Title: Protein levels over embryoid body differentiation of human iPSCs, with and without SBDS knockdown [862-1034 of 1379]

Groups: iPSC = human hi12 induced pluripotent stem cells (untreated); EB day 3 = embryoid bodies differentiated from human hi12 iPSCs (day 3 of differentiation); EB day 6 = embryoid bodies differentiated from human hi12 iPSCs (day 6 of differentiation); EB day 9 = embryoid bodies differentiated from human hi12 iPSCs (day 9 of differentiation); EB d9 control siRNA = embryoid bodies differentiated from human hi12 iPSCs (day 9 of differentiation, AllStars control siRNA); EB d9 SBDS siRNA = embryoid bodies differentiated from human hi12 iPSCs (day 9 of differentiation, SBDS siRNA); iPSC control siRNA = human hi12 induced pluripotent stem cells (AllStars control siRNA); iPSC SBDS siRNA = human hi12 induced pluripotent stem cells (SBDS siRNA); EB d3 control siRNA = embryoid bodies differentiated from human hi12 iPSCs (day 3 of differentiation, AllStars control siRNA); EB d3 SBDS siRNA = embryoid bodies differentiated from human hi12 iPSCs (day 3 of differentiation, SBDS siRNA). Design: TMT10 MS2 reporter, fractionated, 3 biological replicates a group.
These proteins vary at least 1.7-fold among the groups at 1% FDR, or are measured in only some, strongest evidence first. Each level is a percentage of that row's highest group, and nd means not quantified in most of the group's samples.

gene,iPSC,EB day 3,EB day 6,EB day 9,EB d9 control siRNA,EB d9 SBDS siRNA,iPSC control siRNA,iPSC SBDS siRNA,EB d3 control siRNA,EB d3 SBDS siRNA
DDX25,75,100,65,48,51,45,77,76,89,87
UTRN,77,57,61,100,98,90,73,74,57,58
CDKN1C,43,34,46,78,100,70,42,41,39,34
SDC4,51,72,71,85,93,100,59,57,69,71
CYTH1,52,53,72,89,90,100,51,48,45,52
MICAL3,61,57,77,89,91,100,62,62,57,57
CRABP1,98,79,80,64,56,53,100,94,75,73
PPAT,100,86,76,69,59,56,99,96,82,83
TRPC6,41,34,54,67,74,100,41,41,35,35
MAIP1,78,97,64,61,59,56,80,81,100,99
SLC12A4,62,57,59,86,94,100,63,65,59,57
FAM83G,38,34,46,45,53,100,39,41,35,35
WIPI1,53,43,55,76,88,100,53,51,39,40
KIF5A,94,100,80,54,51,48,95,93,95,96
CHEK2,100,92,75,69,64,56,95,92,87,87
FHL3,60,56,71,85,88,100,61,64,53,53
METTL8,78,85,58,54,54,56,79,79,100,96
CTSH,46,53,74,100,82,70,43,40,50,49
LRATD2,55,49,75,100,92,92,58,56,54,50
HELLS,95,94,91,68,60,57,100,99,95,95
MYADM,42,31,53,77,79,100,39,43,36,33
GRHL2,62,58,65,100,85,55,60,61,59,58
PLS1,85,57,70,100,97,91,84,84,61,59
MSMO1,94,88,58,64,62,56,95,100,96,94
PPM1B,73,58,81,90,93,100,73,73,57,58
ATP5MC3/ATP5MC1/ATP5MC2,57,81,65,86,64,58,57,57,100,80
HOXB6,31,37,45,64,65,100,37,33,38,33
PRUNE2,63,48,97,100,81,92,66,68,47,47
GDF3,56,96,49,42,42,36,58,57,98,100
VAT1,62,57,78,86,90,100,65,65,58,58
ZSCAN10,81,95,73,51,51,51,80,79,100,99
TFRC,58,70,88,95,99,100,62,64,69,67
NAP1L3,85,64,72,56,55,55,100,97,79,79
CBLC,100,84,56,50,47,31,97,96,71,65
TAMM41,79,100,60,60,59,56,79,78,95,92
DDX11,77,95,67,56,53,51,71,69,96,100
GRN,57,66,85,85,90,100,59,60,67,68
PSPH,71,56,71,77,83,100,73,71,56,56
SDHAF3,63,86,67,53,56,59,62,62,100,98
FAM124A,92,100,65,59,54,54,91,96,99,100
PDE6B,100,72,51,36,48,38,99,93,69,52
PPP4R4,75,57,92,95,96,100,76,78,54,56
DNAJC28,66,93,51,42,50,45,66,66,100,96
GID8,30,29,56,50,63,100,23,28,30,24
RAPGEF1,63,58,66,88,100,97,62,63,59,58
IREB2,53,63,77,86,92,100,53,51,62,58
CTIF,59,53,78,87,94,100,60,59,55,55
NOCT,60,56,67,82,84,100,63,64,60,62
GAB2,70,57,78,97,100,99,74,71,53,53
VRTN,83,100,77,58,60,58,81,84,100,97
PRKAR1B,47,79,75,64,65,67,50,49,97,100
ECHDC3,94,100,46,51,48,45,96,96,85,91
FAM110B,51,47,73,96,92,100,52,52,45,48
CDC42BPA,63,58,70,82,85,100,65,65,57,59
MDM2,50,48,67,91,85,100,54,55,41,45
CCDC71,77,100,70,61,59,53,75,78,96,91
PLAT,46,45,75,81,96,100,45,49,50,47
EFEMP2,34,36,61,94,100,82,32,32,36,33
UNC93B1,69,91,58,54,47,48,69,71,100,97
TEAD1,70,56,76,100,96,84,66,69,54,54
HACL1,86,97,73,58,57,56,88,87,98,100
AMOTL2,54,59,78,100,100,99,57,58,59,61
ERAL1,75,87,64,60,56,60,77,78,100,97
KIF21B,100,92,70,61,58,56,96,94,87,89
RIDA,100,97,89,75,66,57,93,92,99,97
FAM111B,78,91,92,69,60,56,79,78,100,96
KLHL4,55,56,64,87,96,100,57,58,55,55
HPDL,62,83,64,79,65,56,61,62,100,93
DUSP16,83,66,59,52,52,46,100,94,72,71
RABEP2,52,42,52,49,58,100,44,43,40,43
GRPEL2,72,89,68,54,59,60,83,80,100,95
STARD10,59,48,61,100,96,85,57,58,50,53
IRS2,59,59,73,80,87,100,60,62,56,57
DBI,60,41,59,73,73,100,54,56,43,47
ARHGEF19,89,91,97,69,61,50,82,82,100,98
MYL6B,59,56,64,70,74,100,59,60,55,55
H2BC21,53,73,43,57,43,32,52,51,100,71
ACYP1,100,70,68,78,78,69,92,92,57,61
TIGAR,50,44,61,96,92,100,49,51,51,47
RARRES2,52,42,72,100,79,48,46,45,41,40
SP4,100,85,70,60,61,55,94,96,86,87
MMAA,86,94,55,58,59,55,89,88,98,100
COX18,63,100,43,42,46,39,60,68,75,79
SEMA4D,100,86,77,74,61,57,96,97,93,87
CHGA,69,72,85,46,47,48,95,100,70,72
PROCR,63,56,93,100,91,92,69,70,55,56
CLTA,47,43,61,59,63,100,45,47,43,45
ANKRD33B,44,53,76,80,86,100,50,47,52,57
JPT1,67,50,78,67,79,100,64,70,58,59
CHMP5,70,55,71,77,84,100,71,73,57,57
ZSWIM1,77,100,75,54,56,54,80,80,96,98
CDV3,73,57,80,85,85,100,73,73,63,62
MEST,61,70,52,76,88,100,60,64,67,70
MAOA,95,98,100,73,64,56,94,93,93,94
DNAJC18,79,84,72,51,53,48,79,75,100,99
FABP3,58,64,100,75,64,62,57,59,64,62
ELF1,68,56,72,100,88,81,60,61,57,58
NGFR,71,51,72,87,93,100,63,63,49,44
DPH3,33,46,57,50,54,100,39,42,47,50
GSTM5,99,89,74,53,52,46,97,100,82,90
CEND1,67,92,100,45,42,40,67,71,89,96
ASMTL,94,88,68,61,56,52,100,99,74,72
DAP,64,48,58,75,80,100,62,62,55,51
PPP1R14A,47,51,85,95,80,100,51,50,47,46
GALNS,55,78,91,100,87,78,53,53,74,68
ROR2,56,55,78,100,99,83,57,58,52,53
TCF7L1,96,98,66,60,49,49,95,92,100,93
AGMAT,82,95,71,59,56,55,81,84,98,100
AASDH,86,100,76,80,64,55,85,87,90,85
TMEM141,87,96,60,58,54,57,95,92,96,100
MANBA,61,75,86,100,91,74,55,54,71,68
BAMBI,35,32,69,100,81,82,35,38,39,35
HIP1R,66,57,82,100,96,91,68,67,56,59
NR3C1,57,62,69,73,88,100,60,63,65,66
ADGRG2,65,100,73,36,40,41,73,70,93,100
PCLAF,55,65,100,71,76,75,56,55,83,83
CD151,55,47,74,100,88,97,59,59,48,48
KANK1,73,55,70,100,93,88,73,75,56,57
ELOC,56,57,62,62,64,100,62,61,58,55
ETHE1,50,59,63,87,89,100,51,54,56,54
HID1,68,62,65,100,85,71,70,66,56,56
SEMA3A,89,89,48,58,52,46,95,100,80,80
TMT1A,74,92,68,52,57,62,70,73,100,99
SALL3,61,79,100,63,61,56,63,62,77,76
ADGRL1,100,94,77,63,63,56,93,94,86,82
DPYSL5,67,88,79,79,62,52,63,62,100,81
PCSK5,87,85,62,53,59,58,96,100,79,82
ABHD18,84,98,60,61,53,54,89,90,96,100
ITGA9,49,50,78,100,90,99,50,56,48,48
MAX,46,43,63,76,78,100,47,47,47,45
BLOC1S2,39,40,48,46,54,100,39,40,40,43
GNB4,70,58,72,92,97,100,69,72,59,57
MATN2,79,64,100,93,91,90,77,78,56,56
NEU1,57,69,93,90,92,100,61,64,79,77
SERINC3,52,53,66,79,88,100,52,57,55,59
FZD6,73,59,57,100,97,83,71,68,49,55
CISD2,76,100,63,67,60,57,77,75,94,93
ZC4H2,99,90,74,56,56,56,100,96,87,87
HES1,58,90,100,97,94,85,49,47,78,78
TP53,56,62,79,100,85,93,64,65,57,54
TMEM41B,57,62,73,100,93,98,58,56,63,61
MAML2,59,47,72,96,100,93,68,65,49,55
MIDEAS,65,58,68,93,100,96,61,64,59,55
CAPNS1,64,62,76,90,91,100,60,58,61,57
RALB,61,48,71,98,97,100,65,66,48,50
SNX30,62,61,77,84,93,100,62,62,55,56
HABP4,67,53,85,97,93,100,62,66,56,50
CBLN1,40,48,100,67,59,56,40,39,41,41
HEBP2,74,56,63,73,82,100,71,75,59,62
SH3BGRL2,61,44,57,100,98,89,63,69,48,45
OBI1,80,64,100,68,60,54,83,80,62,61
ASAH1,63,76,85,100,72,64,59,58,74,70
SDC1,71,58,90,76,82,100,71,72,64,65
LSM3,61,61,65,68,67,100,57,56,59,58
ENDOD1,57,57,61,85,93,100,50,53,52,52
GK/GK3,83,96,69,69,57,53,82,83,99,100
ETV5/ETV4,50,72,71,78,85,100,47,49,60,67
ITGB1BP1,63,60,84,88,94,100,64,65,51,52
MROH1,55,59,60,97,90,100,55,57,54,53
PLCH1,74,88,88,69,61,53,78,78,100,92
COA1,99,94,73,60,61,57,98,100,93,91
KDM4B,61,80,80,99,100,93,59,56,59,62
SRC,61,59,66,90,97,100,60,61,58,58
SPC24,54,52,56,49,54,100,52,54,46,48
FHL1,74,59,100,94,89,94,72,72,56,56
TCEAL2,100,86,76,56,55,55,92,92,81,82
NPTX2,50,100,46,54,43,49,40,53,34,51
AGAP3,52,45,75,85,100,95,51,49,41,44
SFMBT1,78,94,66,58,57,54,79,81,100,96
TSPAN6,57,85,73,71,73,76,70,72,100,91
BNIP3,45,100,38,54,47,51,36,36,43,46
STBD1,68,60,83,86,95,100,69,70,56,55
BCL2L1,51,53,60,72,85,100,51,51,50,52